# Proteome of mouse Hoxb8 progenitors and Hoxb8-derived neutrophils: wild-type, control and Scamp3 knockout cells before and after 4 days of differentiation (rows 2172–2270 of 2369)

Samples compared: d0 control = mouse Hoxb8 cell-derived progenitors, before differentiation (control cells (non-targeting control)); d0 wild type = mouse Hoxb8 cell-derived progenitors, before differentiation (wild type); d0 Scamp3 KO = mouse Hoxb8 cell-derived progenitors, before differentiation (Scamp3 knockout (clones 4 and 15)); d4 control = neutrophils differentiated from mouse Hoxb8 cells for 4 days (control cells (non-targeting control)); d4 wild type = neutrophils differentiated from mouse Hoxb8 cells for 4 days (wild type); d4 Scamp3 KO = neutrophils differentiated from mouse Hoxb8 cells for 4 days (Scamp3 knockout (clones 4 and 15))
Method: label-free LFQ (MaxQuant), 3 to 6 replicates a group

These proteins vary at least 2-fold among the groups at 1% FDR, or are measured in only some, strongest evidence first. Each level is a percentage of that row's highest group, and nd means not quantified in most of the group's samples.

Gga2 ADP-ribosylation factor-binding protein GGA2  d0 control = 100, d0 wild type = 91, d0 Scamp3 KO = 99, d4 control = nd, d4 wild type = nd, d4 Scamp3 KO = 49
Dck Deoxycytidine kinase  d0 control = 50, d0 wild type = 71, d0 Scamp3 KO = 47, d4 control = 89, d4 wild type = 100, d4 Scamp3 KO = 53
Hbs1l HBS1-like protein  d0 control = 100, d0 wild type = 70, d0 Scamp3 KO = 71, d4 control = 45, d4 wild type = 48, d4 Scamp3 KO = 48
Map4 Microtubule-associated protein 4  d0 control = 49, d0 wild type = 63, d0 Scamp3 KO = 51, d4 control = 72, d4 wild type = 100, d4 Scamp3 KO = 81
Dcakd Dephospho-CoA kinase domain-containing protein  d0 control = 100, d0 wild type = 86, d0 Scamp3 KO = 82, d4 control = 78, d4 wild type = 46, d4 Scamp3 KO = 52
Aoah Acyloxyacyl hydrolase  d0 control = nd, d0 wild type = nd, d0 Scamp3 KO = nd, d4 control = 63, d4 wild type = 100, d4 Scamp3 KO = 65
Cdc23 Cell division cycle protein 23 homolog  d0 control = 73, d0 wild type = 100, d0 Scamp3 KO = 88, d4 control = 58, d4 wild type = 43, d4 Scamp3 KO = 66
Ufd1 Ubiquitin recognition factor in ER-associated degradation protein 1  d0 control = 63, d0 wild type = 74, d0 Scamp3 KO = 88, d4 control = 80, d4 wild type = 100, d4 Scamp3 KO = 48
Lpcat1 Lysophosphatidylcholine acyltransferase 1  d0 control = 48, d0 wild type = 69, d0 Scamp3 KO = 61, d4 control = 79, d4 wild type = 93, d4 Scamp3 KO = 100
Dbi Acyl-CoA-binding protein  d0 control = 83, d0 wild type = 70, d0 Scamp3 KO = 52, d4 control = 100, d4 wild type = 92, d4 Scamp3 KO = 48
Fbxo22 F-box only protein 22  d0 control = 64, d0 wild type = 100, d0 Scamp3 KO = 64, d4 control = 55, d4 wild type = nd, d4 Scamp3 KO = 47
Arhgef10l Rho guanine nucleotide exchange factor 10-like protein  d0 control = 50, d0 wild type = 47, d0 Scamp3 KO = 56, d4 control = nd, d4 wild type = nd, d4 Scamp3 KO = 100
Aldh3b1 Aldehyde dehydrogenase family 3 member B1  d0 control = nd, d0 wild type = nd, d0 Scamp3 KO = nd, d4 control = 97, d4 wild type = 74, d4 Scamp3 KO = 100
Derl1 Derlin-1  d0 control = 40, d0 wild type = 44, d0 Scamp3 KO = 46, d4 control = 61, d4 wild type = 64, d4 Scamp3 KO = 100
Rbbp6 E3 ubiquitin-protein ligase RBBP6  d0 control = 100, d0 wild type = 92, d0 Scamp3 KO = 90, d4 control = 49, d4 wild type = 74, d4 Scamp3 KO = 73
Mrps28 Small ribosomal subunit protein bS1m  d0 control = 79, d0 wild type = 100, d0 Scamp3 KO = 71, d4 control = nd, d4 wild type = nd, d4 Scamp3 KO = 50
Ndufa12 NADH dehydrogenase [ubiquinone] 1 alpha subcomplex subunit 12  d0 control = 87, d0 wild type = 37, d0 Scamp3 KO = 100, d4 control = 40, d4 wild type = nd, d4 Scamp3 KO = 64
Mrps15 Small ribosomal subunit protein uS15m  d0 control = 87, d0 wild type = 78, d0 Scamp3 KO = 100, d4 control = 84, d4 wild type = 39, d4 Scamp3 KO = 87
Mrpl37 Large ribosomal subunit protein mL37  d0 control = 100, d0 wild type = 95, d0 Scamp3 KO = 83, d4 control = 56, d4 wild type = 45, d4 Scamp3 KO = 79
Spr Sepiapterin reductase  d0 control = 100, d0 wild type = 93, d0 Scamp3 KO = 83, d4 control = 46, d4 wild type = 70, d4 Scamp3 KO = 60
Ptms Parathymosin  d0 control = nd, d0 wild type = 43, d0 Scamp3 KO = nd, d4 control = nd, d4 wild type = 100, d4 Scamp3 KO = 77
Igfbp4 Insulin-like growth factor-binding protein 4  d0 control = 100, d0 wild type = 68, d0 Scamp3 KO = 58, d4 control = nd, d4 wild type = nd, d4 Scamp3 KO = nd
Nedd8 Ubiquitin-like protein NEDD8  d0 control = 39, d0 wild type = 63, d0 Scamp3 KO = 100, d4 control = 51, d4 wild type = 56, d4 Scamp3 KO = 41
Arfgap3 ADP-ribosylation factor GTPase-activating protein 3  d0 control = 52, d0 wild type = 49, d0 Scamp3 KO = 47, d4 control = nd, d4 wild type = 100, d4 Scamp3 KO = 69
Trabd TraB domain-containing protein  d0 control = 50, d0 wild type = 47, d0 Scamp3 KO = nd, d4 control = nd, d4 wild type = nd, d4 Scamp3 KO = 100
Usp24 Ubiquitin carboxyl-terminal hydrolase 24  d0 control = 43, d0 wild type = 47, d0 Scamp3 KO = 46, d4 control = 100, d4 wild type = 52, d4 Scamp3 KO = 62
Csgalnact2 Chondroitin sulfate N-acetylgalactosaminyltransferase 2  d0 control = 43, d0 wild type = 41, d0 Scamp3 KO = 60, d4 control = 100, d4 wild type = 60, d4 Scamp3 KO = 97
Grpel1 GrpE protein homolog 1, mitochondrial  d0 control = 100, d0 wild type = 71, d0 Scamp3 KO = 83, d4 control = 73, d4 wild type = 45, d4 Scamp3 KO = 69
Rbx1 E3 ubiquitin-protein ligase RBX1  d0 control = 70, d0 wild type = 60, d0 Scamp3 KO = 100, d4 control = 53, d4 wild type = 50, d4 Scamp3 KO = 48
Chaf1b Chromatin assembly factor 1 subunit B  d0 control = 100, d0 wild type = 92, d0 Scamp3 KO = 80, d4 control = 60, d4 wild type = 49, d4 Scamp3 KO = 49
Csnk1g1 Casein kinase I isoform gamma-1  d0 control = 49, d0 wild type = nd, d0 Scamp3 KO = 49, d4 control = nd, d4 wild type = 100, d4 Scamp3 KO = 92
Ddhd2 Triacylglycerol hydrolase DDHD2  d0 control = 40, d0 wild type = nd, d0 Scamp3 KO = 52, d4 control = nd, d4 wild type = 100, d4 Scamp3 KO = 68
Edem3 ER degradation-enhancing alpha-mannosidase-like protein 3  d0 control = 100, d0 wild type = 59, d0 Scamp3 KO = 63, d4 control = nd, d4 wild type = 39, d4 Scamp3 KO = 51
Psmg3 Proteasome assembly chaperone 3  d0 control = 64, d0 wild type = 96, d0 Scamp3 KO = 100, d4 control = 47, d4 wild type = 51, d4 Scamp3 KO = 51
Znf622 Cytoplasmic 60S subunit biogenesis factor ZNF622  d0 control = 83, d0 wild type = 70, d0 Scamp3 KO = 100, d4 control = nd, d4 wild type = nd, d4 Scamp3 KO = 45
Eefsec Selenocysteine-specific elongation factor  d0 control = 82, d0 wild type = 88, d0 Scamp3 KO = 100, d4 control = 69, d4 wild type = 46, d4 Scamp3 KO = 54
Shoc2 Leucine-rich repeat protein SHOC-2  d0 control = 44, d0 wild type = 48, d0 Scamp3 KO = 60, d4 control = 83, d4 wild type = 100, d4 Scamp3 KO = 78
Hdhd2 Haloacid dehalogenase-like hydrolase domain-containing protein 2  d0 control = 81, d0 wild type = 100, d0 Scamp3 KO = 84, d4 control = 79, d4 wild type = 74, d4 Scamp3 KO = 49
Entpd5 Ectonucleoside triphosphate diphosphohydrolase 5  d0 control = 45, d0 wild type = 40, d0 Scamp3 KO = nd, d4 control = nd, d4 wild type = 100, d4 Scamp3 KO = 70
Cmip C-Maf-inducing protein  d0 control = nd, d0 wild type = 44, d0 Scamp3 KO = nd, d4 control = 75, d4 wild type = 73, d4 Scamp3 KO = 100
Apoo MICOS complex subunit Mic26  d0 control = 51, d0 wild type = 49, d0 Scamp3 KO = 63, d4 control = nd, d4 wild type = nd, d4 Scamp3 KO = 100
Pacsin2 Protein kinase C and casein kinase substrate in neurons protein 2  d0 control = 50, d0 wild type = 49, d0 Scamp3 KO = 56, d4 control = 76, d4 wild type = 100, d4 Scamp3 KO = 59
Smap1 Stromal membrane-associated protein 1  d0 control = 72, d0 wild type = 48, d0 Scamp3 KO = 55, d4 control = 100, d4 wild type = 71, d4 Scamp3 KO = 57
Cd2bp2 CD2 antigen cytoplasmic tail-binding protein 2  d0 control = 100, d0 wild type = 89, d0 Scamp3 KO = 90, d4 control = 59, d4 wild type = 61, d4 Scamp3 KO = 47
Clta Clathrin light chain A  d0 control = 56, d0 wild type = 62, d0 Scamp3 KO = 48, d4 control = 100, d4 wild type = 97, d4 Scamp3 KO = 72
Nln Neurolysin, mitochondrial  d0 control = 80, d0 wild type = 100, d0 Scamp3 KO = 85, d4 control = 64, d4 wild type = 81, d4 Scamp3 KO = 48
Slc28a2 Sodium/nucleoside cotransporter 2  d0 control = 59, d0 wild type = 83, d0 Scamp3 KO = 49, d4 control = 100, d4 wild type = 90, d4 Scamp3 KO = 81
Lrba Lipopolysaccharide-responsive and beige-like anchor protein  d0 control = nd, d0 wild type = nd, d0 Scamp3 KO = 53, d4 control = nd, d4 wild type = nd, d4 Scamp3 KO = 100
Arl6ip6 ADP-ribosylation factor-like protein 6-interacting protein 6  d0 control = 54, d0 wild type = 44, d0 Scamp3 KO = nd, d4 control = 94, d4 wild type = 79, d4 Scamp3 KO = 100
Mrps18b Small ribosomal subunit protein mS40  d0 control = 100, d0 wild type = 60, d0 Scamp3 KO = 64, d4 control = 50, d4 wild type = nd, d4 Scamp3 KO = 47
Crk Adapter molecule crk  d0 control = 51, d0 wild type = 53, d0 Scamp3 KO = 49, d4 control = 86, d4 wild type = 100, d4 Scamp3 KO = 69
Znf598 E3 ubiquitin-protein ligase ZNF598  d0 control = 100, d0 wild type = 62, d0 Scamp3 KO = 62, d4 control = nd, d4 wild type = nd, d4 Scamp3 KO = 45
Siglec12 Sialic acid-binding Ig-like lectin 12  d0 control = nd, d0 wild type = nd, d0 Scamp3 KO = nd, d4 control = 80, d4 wild type = 79, d4 Scamp3 KO = 100
Ints6 Integrator complex subunit 6  d0 control = 100, d0 wild type = 75, d0 Scamp3 KO = 84, d4 control = 67, d4 wild type = 49, d4 Scamp3 KO = 59
Acsl3 Fatty acid CoA ligase Acsl3  d0 control = 98, d0 wild type = 93, d0 Scamp3 KO = 100, d4 control = nd, d4 wild type = nd, d4 Scamp3 KO = 48
Smarcad1 SWI/SNF-related matrix-associated actin-dependent regulator of chromatin subfamily A containing DEAD/H box 1  d0 control = 91, d0 wild type = 98, d0 Scamp3 KO = 100, d4 control = 49, d4 wild type = nd, d4 Scamp3 KO = 41
Elovl1 Very long chain fatty acid elongase 1  d0 control = 40, d0 wild type = 46, d0 Scamp3 KO = 46, d4 control = 100, d4 wild type = 47, d4 Scamp3 KO = 82
Mrpl41 Large ribosomal subunit protein mL41  d0 control = 100, d0 wild type = 66, d0 Scamp3 KO = 80, d4 control = 46, d4 wild type = nd, d4 Scamp3 KO = 48
Urb2 URB2 ribosome biogenesis 2 homolog (S. cerevisiae)  d0 control = 79, d0 wild type = 78, d0 Scamp3 KO = 100, d4 control = nd, d4 wild type = nd, d4 Scamp3 KO = 46
Keap1 Kelch-like ECH-associated protein 1  d0 control = 56, d0 wild type = 70, d0 Scamp3 KO = 76, d4 control = 45, d4 wild type = 52, d4 Scamp3 KO = 100
Telo2 Telomere length regulation protein TEL2 homolog  d0 control = 86, d0 wild type = 72, d0 Scamp3 KO = 100, d4 control = 72, d4 wild type = 42, d4 Scamp3 KO = 74
Celf1 CUGBP Elav-like family member 1  d0 control = 82, d0 wild type = 83, d0 Scamp3 KO = 100, d4 control = 44, d4 wild type = 41, d4 Scamp3 KO = 92
Msi2 RNA-binding protein Musashi homolog 2  d0 control = 92, d0 wild type = 100, d0 Scamp3 KO = 83, d4 control = 40, d4 wild type = nd, d4 Scamp3 KO = nd
Anapc5 Anaphase-promoting complex subunit 5  d0 control = 85, d0 wild type = 100, d0 Scamp3 KO = 97, d4 control = nd, d4 wild type = 50, d4 Scamp3 KO = 50
Camk1 Calcium/calmodulin-dependent protein kinase type 1  d0 control = 57, d0 wild type = 68, d0 Scamp3 KO = 50, d4 control = 84, d4 wild type = 100, d4 Scamp3 KO = 76
Cops8 COP9 signalosome complex subunit 8  d0 control = 100, d0 wild type = 80, d0 Scamp3 KO = 72, d4 control = 54, d4 wild type = 57, d4 Scamp3 KO = 42
Tst Thiosulfate sulfurtransferase  d0 control = nd, d0 wild type = nd, d0 Scamp3 KO = nd, d4 control = 40, d4 wild type = 100, d4 Scamp3 KO = 51
Vps41 Vacuolar protein sorting-associated protein 41 homolog  d0 control = 50, d0 wild type = 63, d0 Scamp3 KO = 58, d4 control = 86, d4 wild type = 83, d4 Scamp3 KO = 100
Gclc Glutamate--cysteine ligase catalytic subunit  d0 control = 70, d0 wild type = 100, d0 Scamp3 KO = 75, d4 control = 53, d4 wild type = 79, d4 Scamp3 KO = 49
Rpl36a Large ribosomal subunit protein eL42  d0 control = 91, d0 wild type = 84, d0 Scamp3 KO = 100, d4 control = 52, d4 wild type = 66, d4 Scamp3 KO = 47
Ttn Titin  d0 control = 78, d0 wild type = 47, d0 Scamp3 KO = 47, d4 control = 73, d4 wild type = 100, d4 Scamp3 KO = 90
Acbd6 Acyl-CoA-binding domain-containing protein 6  d0 control = 100, d0 wild type = 40, d0 Scamp3 KO = 54, d4 control = 81, d4 wild type = nd, d4 Scamp3 KO = nd
Oxct1 Succinyl-CoA:3-ketoacid coenzyme A transferase 1, mitochondrial  d0 control = 77, d0 wild type = 100, d0 Scamp3 KO = 77, d4 control = 51, d4 wild type = 46, d4 Scamp3 KO = 66
Ppp1r12c Protein phosphatase 1 regulatory subunit 12C  d0 control = 47, d0 wild type = 66, d0 Scamp3 KO = 60, d4 control = 72, d4 wild type = 100, d4 Scamp3 KO = 64
Sp3 Transcription factor Sp3  d0 control = 47, d0 wild type = 50, d0 Scamp3 KO = 46, d4 control = 53, d4 wild type = 75, d4 Scamp3 KO = 100
Pter N-acetyltaurine hydrolase  d0 control = 86, d0 wild type = 67, d0 Scamp3 KO = 100, d4 control = 50, d4 wild type = 53, d4 Scamp3 KO = 48
Endod1 Endonuclease domain-containing 1 protein  d0 control = 100, d0 wild type = 84, d0 Scamp3 KO = 86, d4 control = 64, d4 wild type = 50, d4 Scamp3 KO = 73
Rmnd5a E3 ubiquitin-protein ligase RMND5A  d0 control = 67, d0 wild type = 89, d0 Scamp3 KO = 100, d4 control = nd, d4 wild type = 57, d4 Scamp3 KO = 47
Cox5b Cytochrome c oxidase subunit 5B, mitochondrial  d0 control = 100, d0 wild type = 71, d0 Scamp3 KO = 82, d4 control = 73, d4 wild type = 45, d4 Scamp3 KO = 88
Ubl7 Ubiquitin-like protein 7  d0 control = 100, d0 wild type = 75, d0 Scamp3 KO = 85, d4 control = nd, d4 wild type = 49, d4 Scamp3 KO = nd
Map3k20 Mitogen-activated protein kinase kinase kinase 20  d0 control = 63, d0 wild type = 72, d0 Scamp3 KO = 100, d4 control = 67, d4 wild type = 44, d4 Scamp3 KO = 75
Eloa Elongin-A  d0 control = 49, d0 wild type = 61, d0 Scamp3 KO = 60, d4 control = 43, d4 wild type = 100, d4 Scamp3 KO = 42
Fastkd5 FAST kinase domain-containing protein 5, mitochondrial  d0 control = 100, d0 wild type = 93, d0 Scamp3 KO = 98, d4 control = nd, d4 wild type = nd, d4 Scamp3 KO = 49
Scaf4 SR-related and CTD-associated factor 4  d0 control = 58, d0 wild type = 48, d0 Scamp3 KO = 54, d4 control = nd, d4 wild type = nd, d4 Scamp3 KO = 100
Rbm3 RNA-binding protein 3  d0 control = 100, d0 wild type = 92, d0 Scamp3 KO = 85, d4 control = 75, d4 wild type = 60, d4 Scamp3 KO = 47
Tdp1 Tyrosyl-DNA phosphodiesterase 1  d0 control = 100, d0 wild type = 44, d0 Scamp3 KO = 55, d4 control = nd, d4 wild type = nd, d4 Scamp3 KO = nd
Ptpn12 Tyrosine-protein phosphatase non-receptor type 12  d0 control = 46, d0 wild type = 55, d0 Scamp3 KO = 58, d4 control = 64, d4 wild type = 88, d4 Scamp3 KO = 100
Tmem63a Mechanosensitive cation channel TMEM63A  d0 control = nd, d0 wild type = nd, d0 Scamp3 KO = nd, d4 control = 100, d4 wild type = 70, d4 Scamp3 KO = 67
Rap1a Ras-related protein Rap-1A  d0 control = 46, d0 wild type = 55, d0 Scamp3 KO = 57, d4 control = 100, d4 wild type = 84, d4 Scamp3 KO = 78
Pacc1 Proton-activated chloride channel  d0 control = 100, d0 wild type = 75, d0 Scamp3 KO = 64, d4 control = nd, d4 wild type = nd, d4 Scamp3 KO = 49
Nptn Neuroplastin  d0 control = 57, d0 wild type = 48, d0 Scamp3 KO = 60, d4 control = 69, d4 wild type = 49, d4 Scamp3 KO = 100
Shcbp1 SHC SH2 domain-binding protein 1  d0 control = 44, d0 wild type = 44, d0 Scamp3 KO = 60, d4 control = 96, d4 wild type = 63, d4 Scamp3 KO = 100
Ezh2 Histone-lysine N-methyltransferase EZH2  d0 control = 100, d0 wild type = 96, d0 Scamp3 KO = 89, d4 control = 74, d4 wild type = 44, d4 Scamp3 KO = 70
Ints9 Integrator complex subunit 9  d0 control = 100, d0 wild type = 92, d0 Scamp3 KO = 92, d4 control = 77, d4 wild type = 61, d4 Scamp3 KO = 49
Cebpa CCAAT/enhancer-binding protein alpha  d0 control = 48, d0 wild type = 100, d0 Scamp3 KO = 57, d4 control = nd, d4 wild type = nd, d4 Scamp3 KO = nd
Chmp1b1/Chmp1b2 Charged multivesicular body protein 1B1  d0 control = 50, d0 wild type = 63, d0 Scamp3 KO = 51, d4 control = 100, d4 wild type = 91, d4 Scamp3 KO = 62
Ech1 Delta(3,5)-Delta(2,4)-dienoyl-CoA isomerase, mitochondrial  d0 control = 59, d0 wild type = 100, d0 Scamp3 KO = 72, d4 control = 48, d4 wild type = 72, d4 Scamp3 KO = 73
Ntpcr Cancer-related nucleoside-triphosphatase homolog  d0 control = 53, d0 wild type = nd, d0 Scamp3 KO = 49, d4 control = nd, d4 wild type = 81, d4 Scamp3 KO = 100
Pak1ip1 p21-activated protein kinase-interacting protein 1  d0 control = 70, d0 wild type = 94, d0 Scamp3 KO = 100, d4 control = 60, d4 wild type = 50, d4 Scamp3 KO = 50